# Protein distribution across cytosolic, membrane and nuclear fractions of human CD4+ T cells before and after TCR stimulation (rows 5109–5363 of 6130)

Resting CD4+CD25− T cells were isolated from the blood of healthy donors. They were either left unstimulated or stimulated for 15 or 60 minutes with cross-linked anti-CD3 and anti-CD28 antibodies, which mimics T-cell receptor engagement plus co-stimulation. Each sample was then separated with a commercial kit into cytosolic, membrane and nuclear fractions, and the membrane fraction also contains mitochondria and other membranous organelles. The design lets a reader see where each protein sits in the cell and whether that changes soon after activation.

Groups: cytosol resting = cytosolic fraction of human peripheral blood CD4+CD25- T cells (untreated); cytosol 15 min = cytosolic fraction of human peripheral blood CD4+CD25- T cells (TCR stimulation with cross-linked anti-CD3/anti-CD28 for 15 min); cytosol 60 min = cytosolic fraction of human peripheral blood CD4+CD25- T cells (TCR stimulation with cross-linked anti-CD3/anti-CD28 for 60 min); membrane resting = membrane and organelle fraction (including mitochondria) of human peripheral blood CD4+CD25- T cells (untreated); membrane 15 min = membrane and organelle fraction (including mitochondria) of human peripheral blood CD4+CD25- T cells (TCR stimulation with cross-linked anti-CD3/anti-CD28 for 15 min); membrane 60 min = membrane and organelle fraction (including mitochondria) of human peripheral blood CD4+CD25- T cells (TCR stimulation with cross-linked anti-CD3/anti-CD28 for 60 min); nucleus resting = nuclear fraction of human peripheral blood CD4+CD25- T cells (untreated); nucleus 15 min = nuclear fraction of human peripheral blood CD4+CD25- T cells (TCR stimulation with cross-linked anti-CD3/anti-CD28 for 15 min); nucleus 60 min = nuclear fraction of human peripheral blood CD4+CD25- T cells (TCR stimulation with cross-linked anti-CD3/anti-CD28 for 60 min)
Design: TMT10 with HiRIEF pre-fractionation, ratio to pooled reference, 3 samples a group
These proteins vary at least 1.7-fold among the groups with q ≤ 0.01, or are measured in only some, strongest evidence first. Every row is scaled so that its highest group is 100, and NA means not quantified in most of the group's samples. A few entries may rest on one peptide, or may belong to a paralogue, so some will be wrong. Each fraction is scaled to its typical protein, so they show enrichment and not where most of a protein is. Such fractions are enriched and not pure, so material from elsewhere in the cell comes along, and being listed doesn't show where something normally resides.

gene	protein	cytosol resting	cytosol 15 min	cytosol 60 min	membrane resting	membrane 15 min	membrane 60 min	nucleus resting	nucleus 15 min	nucleus 60 min
DYRK1A	dual specificity tyrosine phosphorylation regulated kinase 1A	71	72	69	42	47	44	88	77	100
RAB5C	Ras-related protein Rab-5C	65	66	60	92	91	100	41	44	42
PDCD2	programmed cell death 2	91	100	92	47	46	45	47	35	48
ZDHHC18	Palmitoyltransferase ZDHHC18	22	25	35	86	75	100	69	76	61
GAA	Lysosomal alpha-glucosidase	100	97	96	60	54	56	44	50	48
TBXAS1	Thromboxane-A synthase	32	33	32	96	90	100	56	62	63
ENSP00000463981.2		31	28	29	87	80	100	40	53	45
HDGFL3	Hepatoma-derived growth factor-related protein 3	44	44	43	59	61	65	85	86	100
GAK	Cyclin-G-associated kinase	96	100	100	86	84	87	50	48	51
MAP2K7	Dual specificity mitogen-activated protein kinase kinase 7	96	89	100	68	64	58	44	51	50
COG8	Conserved oligomeric Golgi complex subunit 8	89	95	98	97	100	90	40	47	60
SLC7A6	Y+L amino acid transporter 2	23	19	24	83	85	100	66	50	39
LRCH3	DISP complex protein LRCH3	39	41	35	46	46	48	77	72	100
ARHGEF18	Rho/Rac guanine nucleotide exchange factor 18	74	99	69	34	22	23	78	70	100
TRAPPC1	Trafficking protein particle complex subunit 1	100	98	100	39	39	35	34	35	40
PLCD1	1-phosphatidylinositol 4,5-bisphosphate phosphodiesterase delta-1	48	49	49	96	88	100	43	44	48
CTTN	Src substrate cortactin	19	23	20	26	24	22	52	38	100
RAB24	RAB24, member RAS oncogene family	48	50	47	82	86	100	39	41	43
TM7SF2	transmembrane 7 superfamily member 2	35	39	38	97	92	100	82	75	89
SYNCRIP	Heterogeneous nuclear ribonucleoprotein Q	52	51	53	39	39	44	89	74	100
GSE1	Gse1 coiled-coil protein	35	40	40	41	50	55	85	65	100
FBXO7	F-box only protein 7	99	99	100	34	35	29	44	37	54
CD99	CD99 molecule	25	24	28	90	93	100	85	94	88
AVEN	Cell death regulator Aven	99	100	99	48	48	46	38	39	45
SIAE	Sialate O-acetylesterase	100	95	96	62	67	77	38	44	54
SREK1	Splicing regulatory glutamine/lysine-rich protein 1	36	36	35	64	63	71	90	79	100
AZI2	5-azacytidine-induced protein 2	90	87	100	48	45	44	32	37	51
MTMR10	Myotubularin-related protein 10	95	100	91	48	44	35	42	41	57
PDCD1	Programmed cell death protein 1	46	48	44	96	89	100	56	54	57
REEP4	Receptor expression-enhancing protein 4	23	22	27	44	44	48	100	82	96
NELFA	negative elongation factor complex member A	48	48	50	87	85	100	92	99	97
FCHSD2	F-BAR and double SH3 domains protein 2	100	88	78	43	47	38	72	48	93
PLXNC1	Plexin-C1	43	49	52	90	94	100	73	72	74
PLEKHO1	Pleckstrin homology domain-containing family O member 1	41	38	38	42	43	46	87	68	100
POLE3	DNA polymerase epsilon subunit 3	95	100	96	46	43	44	55	66	68
MAP2K5	Dual specificity mitogen-activated protein kinase kinase 5	95	100	99	22	25	20	49	31	39
DEF6	Differentially expressed in FDCP 6 homolog	100	89	91	70	74	78	45	46	48
HNRNPF	Heterogeneous nuclear ribonucleoprotein F	48	46	49	64	64	70	100	85	99
LUZP1	Leucine zipper protein 1	97	99	100	46	44	43	68	76	90
EPHA1	Ephrin type-A receptor 1	40	41	39	86	92	100	61	50	64
TRBV24-1	T cell receptor beta variable 24-1	36	38	36	100	100	91	83	73	87
CCAR2	Cell cycle and apoptosis regulator protein 2	49	48	49	84	84	87	98	82	100
SP4	Transcription factor Sp4	35	40	37	66	62	73	96	84	100
CTSH	cathepsin H	91	100	86	46	46	48	45	36	76
METTL18	Histidine protein methyltransferase 1 homolog	87	100	85	49	48	52	53	46	65
RAP1GAP2	Rap1 GTPase-activating protein 2	90	95	100	74	68	59	52	52	53
MEPCE	7SK snRNA methylphosphate capping enzyme	47	48	47	89	88	100	92	94	92
DAPK3	Death-associated protein kinase 3	84	92	100	41	46	37	73	54	63
GTF3A	Transcription factor IIIA	97	95	100	52	50	47	38	41	43
MCFD2	Multiple coagulation factor deficiency protein 2	34	32	35	97	87	100	40	41	37
RILPL1	Rab interacting lysosomal protein-like 1	89	94	100	43	55	42	37	30	58
SLC39A10	Zinc transporter ZIP10	56	54	47	91	94	100	63	53	53
ZMYM1	Zinc finger MYM-type protein 1	40	39	39	56	58	58	98	77	100
TCF25	Ribosome quality control complex subunit TCF25	49	49	49	71	74	79	94	77	100
PXMP2	peroxisomal membrane protein 2	58	50	41	90	100	99	66	53	61
KLHL11	Kelch-like protein 11	87	100	99	42	40	33	40	38	56
UBE2G2	Ubiquitin-conjugating enzyme E2 G2	37	36	40	92	90	100	56	57	50
TRPM7	transient receptor potential cation channel subfamily M member 7	42	37	31	77	85	100	83	72	87
BTBD2	BTB/POZ domain-containing protein 2	96	100	89	42	42	40	27	25	36
TEX30	Testis-expressed protein 30	43	43	44	40	37	42	70	68	100
CWF19L2	CWF19-like protein 2	42	44	48	71	69	73	85	92	100
GKAP1	G kinase-anchoring protein 1	84	95	100	47	51	46	51	58	68
GON7	EKC/KEOPS complex subunit GON7	100	100	96	47	49	48	38	31	35
NELL2	Protein kinase C-binding protein NELL2	45	50	41	100	93	97	58	51	47
GNG5	Guanine nucleotide-binding protein G(I)/G(S)/G(O) subunit gamma-5	48	45	45	93	100	93	44	43	39
BRCC3	Lys-63-specific deubiquitinase BRCC36	93	91	100	46	44	41	67	71	94
SZT2	KICSTOR complex protein SZT2	72	72	74	50	49	47	84	74	100
QKI	KH domain-containing RNA-binding protein QKI	38	41	38	61	68	68	84	78	100
TRIM13	E3 ubiquitin-protein ligase TRIM13	41	42	36	92	98	100	69	66	69
MAN2B2	mannosidase alpha class 2B member 2	93	100	98	73	74	71	42	48	56
RFC3	Replication factor C subunit 3	45	43	42	62	63	67	88	80	100
RRAGC	Ras-related GTP-binding protein C	95	97	100	61	60	58	60	52	68
SDAD1	SDA1 domain containing 1	48	51	52	78	80	81	95	85	100
CROT	carnitine O-octanoyltransferase	76	78	67	98	92	100	54	42	37
SLC12A4	solute carrier family 12 member 4	32	28	33	80	86	100	66	63	91
EXOSC2	Exosome complex component RRP4	48	45	46	75	74	68	93	95	100
PPP1R13L	RelA-associated inhibitor	99	90	100	43	50	49	37	39	67
N4BP2	NEDD4-binding protein 2	95	98	100	45	46	48	36	43	44
SLC25A25	Mitochondrial adenyl nucleotide antiporter SLC25A25	36	28	34	90	98	100	50	41	41
RPL31	Large ribosomal subunit protein eL31	99	96	100	50	51	51	78	64	84
WDR83	WD repeat domain-containing protein 83	41	44	43	64	65	68	85	87	100
ELMO2	engulfment and cell motility 2	91	100	96	51	50	48	50	51	62
DNAL1	Dynein axonemal light chain 1	100	87	98	50	54	38	60	55	94
BCCIP	BRCA2 and CDKN1A-interacting protein	99	97	100	64	66	64	53	49	57
HPS6	BLOC-2 complex member HPS6	91	100	97	63	66	68	36	43	53
NSUN4	5-cytosine rRNA methyltransferase NSUN4	33	28	38	95	89	100	72	76	77
RPL15	Large ribosomal subunit protein eL15	91	97	100	57	54	53	62	50	66
HDAC4	Histone deacetylase 4	90	100	94	50	53	29	55	48	72
USP28	Ubiquitin carboxyl-terminal hydrolase 28	94	89	100	79	80	78	48	48	38
OGFOD1	Prolyl 3-hydroxylase OGFOD1	100	97	98	75	80	85	44	44	42
RTN3	Reticulon-3	44	47	45	96	87	100	47	42	49
SERF2	Small EDRK-rich factor 2	55	52	53	50	50	47	90	63	100
BORCS7-ASMT	BORCS7-ASMT readthrough (NMD candidate)	83	86	84	96	93	100	52	49	50
PSPH	phosphoserine phosphatase	92	100	89	47	48	44	44	38	48
FAM78A	Protein FAM78A	34	38	40	96	75	100	70	62	77
DNAJC8	DnaJ homolog subfamily C member 8	100	96	96	73	73	78	50	50	48
NLN	Neurolysin, mitochondrial	50	49	49	92	92	100	49	47	47
KLRB1	Killer cell lectin-like receptor subfamily B member 1	38	47	39	94	87	100	69	74	91
SMPD2	Sphingomyelin phosphodiesterase 2	21	23	25	96	81	100	50	51	52
RNF113A	E3 ubiquitin-protein ligase RNF113A	96	100	95	47	45	45	55	52	77
AKAP8L	A-kinase anchor protein 8-like	48	43	51	69	70	77	97	95	100
RIDA	2-iminobutanoate/2-iminopropanoate deaminase	50	49	57	91	100	85	47	49	40
RTN1	reticulon 1	41	39	41	82	100	87	58	54	58
BORCS6	BLOC-1-related complex subunit 6	72	75	75	90	93	100	52	56	58
MYH10	Myosin-10	100	85	81	30	30	28	41	41	64
ARPC5L	Actin-related protein 2/3 complex subunit 5-like protein	96	100	97	49	50	42	58	61	72
SPNS1	Protein spinster homolog 1	32	31	25	97	92	100	57	63	52
PPP2R1B	Serine/threonine-protein phosphatase 2A 65 kDa regulatory subunit A beta isoform	100	98	100	43	48	46	72	69	89
ABL1	Tyrosine-protein kinase ABL1	75	74	79	48	47	46	68	67	100
TTC38	Tetratricopeptide repeat protein 38	94	80	100	32	30	25	44	41	49
LMAN2L	VIP36-like protein	28	27	23	80	100	96	51	49	48
CLDND1	claudin domain containing 1	29	29	31	85	85	100	48	44	30
CHMP4A	charged multivesicular body protein 4A	93	82	100	41	36	39	31	24	34
YJU2B	Probable splicing factor YJU2B	38	37	40	55	55	51	68	79	100
NCL	nucleolin	38	31	38	90	94	100	70	63	77
RASAL3	RAS protein activator like-3	44	51	61	100	96	98	52	50	51
DUS3L	tRNA-dihydrouridine(47) synthase [NAD(P)(+)]-like	92	97	100	68	67	71	44	52	48
DMTN	Dematin	55	60	56	40	43	44	84	80	100
MAD2L1BP	MAD2L1-binding protein	45	49	44	35	40	40	76	66	100
UTRN	Utrophin	74	79	80	100	95	99	56	54	51
RFC5	Replication factor C subunit 5	50	46	51	77	73	82	87	82	100
A1BG	Alpha-1B-glycoprotein	58	52	44	49	47	44	86	69	100
BAG2	BAG family molecular chaperone regulator 2	51	43	45	93	86	100	64	56	47
YIPF6	Protein YIPF6	41	46	44	95	85	100	49	41	44
RFC2	Replication factor C subunit 2	44	45	43	66	70	69	92	80	100
INF2	Inverted formin-2	48	49	48	85	86	100	57	50	54
LRSAM1	E3 ubiquitin-protein ligase LRSAM1	98	91	100	32	29	23	32	38	42
MTX3	Metaxin-3	41	41	46	84	96	100	74	67	84
USP20	Ubiquitin carboxyl-terminal hydrolase 20	43	45	45	85	92	100	53	49	55
HLA-DPB1	HLA class II histocompatibility antigen, DP beta 1 chain	43	41	45	97	95	100	60	73	69
STX2	Syntaxin-2	43	38	43	92	87	100	72	67	80
ZBTB7A	Zinc finger and BTB domain-containing protein 7A	26	26	31	49	48	53	69	86	100
UPF3B	Regulator of nonsense transcripts 3B	95	100	90	53	53	55	47	52	54
TSC22D2	TSC22 domain family protein 2	99	93	100	37	36	29	34	38	40
RPL7A	Large ribosomal subunit protein eL8	98	96	100	51	50	49	57	50	57
TOP3A	DNA topoisomerase 3-alpha	34	40	44	97	83	100	78	62	79
NCSTN	nicastrin	31	30	35	88	95	100	36	45	33
DGLUCY	D-glutamate cyclase, mitochondrial	27	28	22	91	89	100	41	50	39
DEGS1	Sphingolipid delta(4)-desaturase DES1	28	27	27	94	77	100	30	35	18
RGL2	Ral guanine nucleotide dissociation stimulator-like 2	100	99	94	46	41	41	42	44	61
PALS2	Protein PALS2	47	50	53	90	94	100	65	55	56
ADPRM	Manganese-dependent ADP-ribose/CDP-alcohol diphosphatase	79	87	81	29	35	32	74	65	100
PDSS2	All trans-polyprenyl-diphosphate synthase PDSS2	29	30	33	95	87	100	49	51	55
PKN2	Serine/threonine-protein kinase N2	95	100	98	48	56	52	40	42	47
UNK	RING finger protein unkempt homolog	97	97	100	60	58	59	44	47	52
RPL30	Large ribosomal subunit protein eL30	93	97	100	56	53	50	51	47	56
MOV10	Helicase MOV-10	97	96	100	50	48	47	58	56	73
LGALS3	Galectin-3	100	99	98	54	49	50	43	36	64
TNFRSF25	Tumor necrosis factor receptor superfamily member 25	30	31	30	100	96	99	53	53	53
IGF1R	insulin like growth factor 1 receptor	45	51	39	67	68	74	100	70	98
DNAJC13	DnaJ homolog subfamily C member 13	52	49	46	83	81	94	94	77	100
ANAPC2	Anaphase-promoting complex subunit 2	79	80	77	41	45	38	79	77	100
TMEM209	Transmembrane protein 209	18	18	17	42	50	49	100	94	81
CD6	T-cell differentiation antigen CD6	45	40	43	87	100	90	56	54	51
KHDC4	KH homology domain-containing protein 4	100	86	96	66	68	66	47	45	45
MANEA	Glycoprotein endo-alpha-1,2-mannosidase	44	46	39	94	91	100	48	49	57
PPP2R5B	Serine/threonine-protein phosphatase 2A 56 kDa regulatory subunit beta isoform	96	94	100	46	45	49	53	36	48
CNOT10	CCR4-NOT transcription complex subunit 10	97	91	100	81	75	83	54	52	50
RELCH	RAB11-binding protein RELCH	99	100	99	59	62	58	47	44	49
TMEM35B	Transmembrane protein 35B	37	34	39	86	90	100	60	58	53
NPRL2	GATOR1 complex protein NPRL2	100	92	94	51	51	48	83	74	81
RAC1	Ras-related C3 botulinum toxin substrate 1	98	100	98	59	58	53	47	50	55
CLIC3	Chloride intracellular channel protein 3	96	100	92	41	35	32	34	33	46
KSR1	kinase suppressor of ras 1	94	96	100	53	50	45	43	42	52
SLC12A2	Solute carrier family 12 member 2	42	37	35	92	89	100	55	49	42
SLC4A1AP	Kanadaptin	56	54	54	96	96	100	55	55	47
CFAP20	Cilia- and flagella-associated protein 20	80	80	100	50	44	46	78	75	93
SHFL	Shiftless antiviral inhibitor of ribosomal frameshifting protein	94	100	95	50	46	44	48	49	61
SAR1B	Small COPII coat GTPase SAR1B	100	95	94	78	82	88	36	49	44
RNF146	ring finger protein 146	100	99	96	33	33	30	27	26	30
ACTBL2	Beta-actin-like protein 2	100	85	88	39	39	37	47	48	73
STRADA	STE20-related kinase adapter protein alpha	96	98	100	47	46	42	37	34	59
SUMO2	Small ubiquitin-related modifier 2	45	44	45	54	54	57	85	89	100
DYNLL1	Dynein light chain 1, cytoplasmic	61	64	59	48	47	50	84	82	100
CTSC	Dipeptidyl peptidase 1	99	100	99	64	60	64	33	36	41
KIF1C	Kinesin-like protein KIF1C	87	100	89	54	53	58	46	46	60
MTFR1	mitochondrial fission regulator 1	22	24	22	59	57	66	85	70	100
ZC2HC1A	Zinc finger C2HC domain-containing protein 1A	100	96	94	46	47	44	67	66	82
PITPNM1	Membrane-associated phosphatidylinositol transfer protein 1	92	91	88	78	85	100	50	53	48
TAGAP	T-cell activation Rho GTPase-activating protein	83	89	100	48	44	53	32	30	27
ANKHD1-EIF4EBP3	ANKHD1-EIF4EBP3 readthrough	100	94	95	66	64	67	53	49	60
FAM120A	Constitutive coactivator of PPAR-gamma-like protein 1	94	100	98	54	56	63	50	47	48
UPF3A	Regulator of nonsense transcripts 3A	48	47	47	42	42	44	89	86	100
KLHL22	Kelch-like protein 22	94	91	100	45	43	43	44	36	49
PJA2	E3 ubiquitin-protein ligase Praja-2	99	100	91	50	52	47	40	33	50
EVI5L	EVI5-like protein	100	88	95	45	45	37	50	52	56
RNF34	E3 ubiquitin-protein ligase RNF34	95	100	92	56	57	48	54	46	49
NCOR2	nuclear receptor corepressor 2	41	43	43	78	76	76	94	93	100
MPHOSPH6	M-phase phosphoprotein 6	44	42	44	59	56	63	93	81	100
RDX	radixin	99	100	96	58	57	47	44	43	57
TRNAU1AP	tRNA selenocysteine 1-associated protein 1	100	87	95	87	94	96	45	47	37
HOOK2	Protein Hook homolog 2	96	100	94	56	56	52	48	46	50
CCP110	Centriolar coiled-coil protein of 110 kDa	85	100	91	42	43	44	81	64	82
WDR77	Methylosome protein WDR77	100	98	97	48	37	38	52	55	70
SART3	squamous cell carcinoma antigen recognized by T-cells 3	58	61	62	92	91	100	55	51	50
PPP1R3D	Protein phosphatase 1 regulatory subunit 3D	98	100	82	40	36	33	22	26	30
RPL27	Large ribosomal subunit protein eL27	98	100	99	53	53	51	62	50	56
PRKCE	Protein kinase C epsilon type	100	92	84	44	61	82	32	45	39
SQLE	Squalene monooxygenase	37	35	30	79	84	100	51	43	52
C1S	complement component 1, s subcomponent	31	25	33	24	25	23	67	37	100
FHIT	Bis(5'-adenosyl)-triphosphatase	84	80	72	97	96	100	51	46	44
SLC20A2	Sodium-dependent phosphate transporter 2	46	39	37	91	96	100	75	69	84
DTYMK	Thymidylate kinase	53	46	52	96	88	100	53	49	50
OGT	UDP-N-acetylglucosamine--peptide N-acetylglucosaminyltransferase 110 kDa subunit	57	57	54	42	41	44	72	73	100
MPRIP	Myosin phosphatase Rho-interacting protein	86	79	85	48	47	39	76	77	100
PCYT1A	Choline-phosphate cytidylyltransferase A	100	98	96	71	69	71	52	53	54
SLC30A6	solute carrier family 30 member 6	38	47	40	91	78	100	33	34	50
ARHGEF3	Rho guanine nucleotide exchange factor 3	65	66	69	93	87	100	49	53	44
TPRG1L	Tumor protein p63-regulated gene 1-like protein	31	34	34	83	86	100	33	36	31
MPO	Myeloperoxidase	45	50	57	54	48	57	75	91	100
CD28	T-cell-specific surface glycoprotein CD28	45	41	44	100	88	86	61	72	76
RIPOR1	Rho family-interacting cell polarization regulator 1	100	100	82	45	43	43	69	56	87
EIF2AK4	eIF-2-alpha kinase GCN2	89	100	100	38	36	32	31	33	39
BLM	Bloom syndrome RecQ like helicase	49	45	50	79	74	86	81	84	100
TRMT11	tRNA (guanine(10)-N(2))-methyltransferase TRMT11	58	70	63	98	85	100	36	41	34
ARMC1	Armadillo repeat-containing protein 1	43	44	41	88	92	100	52	49	42
FAM206A	family with sequence similarity 206 member A	90	100	78	68	74	75	47	43	50
VPS54	Vacuolar protein sorting-associated protein 54	91	99	100	57	57	53	35	30	36
PPP4R3A	Serine/threonine-protein phosphatase 4 regulatory subunit 3A	66	62	66	94	91	100	51	47	45
SLC44A1	Choline transporter-like protein 1	51	46	51	89	91	100	47	54	50
TDRD7	Tudor domain-containing protein 7	87	100	79	43	48	44	43	43	53
ACE	Angiotensin-converting enzyme	41	39	51	96	91	100	66	60	49
ZNF217	Zinc finger protein 217	47	49	48	89	87	100	68	70	81
TRIM56	E3 ubiquitin-protein ligase TRIM56	100	99	100	62	61	63	53	53	64
DICER1	Endoribonuclease Dicer	96	100	89	48	53	52	39	41	36
MAF1	MAF1 homolog, negative regulator of RNA polymerase III	100	97	95	55	58	56	35	42	48
HIVEP2	Transcription factor HIVEP2	62	60	49	36	33	35	52	59	100
NADK	NAD kinase	100	90	98	35	39	27	33	23	32
GOLGA3	Golgin subfamily A member 3	97	98	100	59	58	56	58	55	58
ISG20	Interferon-stimulated gene 20 kDa protein	95	100	94	64	62	61	50	54	59
DTD1	D-aminoacyl-tRNA deacylase 1	96	100	92	58	58	58	39	46	46
KLF12	Krueppel-like factor 12	41	37	39	40	38	44	83	90	100
ADAP1	ArfGAP with dual PH domains 1	93	100	85	54	54	51	54	62	74
GALNS	N-acetylgalactosamine-6-sulfatase	100	97	96	92	83	90	37	45	36
SETD1B	SET domain containing 1B	52	44	49	71	76	74	92	87	100
RAB43	Ras-related protein Rab-43	46	48	49	94	96	100	61	59	70
SPATA2	Spermatogenesis-associated protein 2	84	75	100	41	51	42	37	35	55
ZFP36L2	mRNA decay activator protein ZFP36L2	94	94	100	62	65	66	41	48	59
WASHC2C	WASH complex subunit 2C	98	100	99	65	60	54	39	37	40
GANC	Neutral alpha-glucosidase C	100	94	98	48	48	47	42	44	49
ZFAND5	AN1-type zinc finger protein 5	91	93	100	44	49	39	93	66	94
CLK3	Dual specificity protein kinase CLK3	47	44	45	81	88	100	85	72	96
ENGASE	Cytosolic endo-beta-N-acetylglucosaminidase	44	40	43	50	50	54	74	69	100
RPL35	Large ribosomal subunit protein uL29	97	100	93	52	48	47	57	48	51
PPBP	Platelet basic protein	73	71	56	56	47	39	85	61	100
FBXO42	F-box only protein 42	91	92	100	53	49	45	42	39	43
AMDHD2	N-acetylglucosamine-6-phosphate deacetylase	100	98	82	29	32	29	51	49	61
TUT1	Speckle targeted PIP5K1A-regulated poly(A) polymerase	80	78	77	98	92	100	59	53	53
RPL36	Large ribosomal subunit protein eL36	92	92	100	48	48	45	56	52	61
RPL36AL	Ribosomal protein eL42-like	94	95	100	54	54	46	73	65	90
GLCCI1	Glucocorticoid-induced transcript 1 protein	94	100	92	49	44	43	45	38	39
PUS7	Pseudouridylate synthase 7 homolog	100	91	99	84	82	91	53	45	53
ATP8A1	Phospholipid-transporting ATPase IA	46	43	39	94	79	100	40	54	55
PUS10	tRNA pseudouridine synthase Pus10	100	93	93	90	94	95	41	55	65
LAMTOR3	Ragulator complex protein LAMTOR3	42	39	40	90	92	100	84	80	79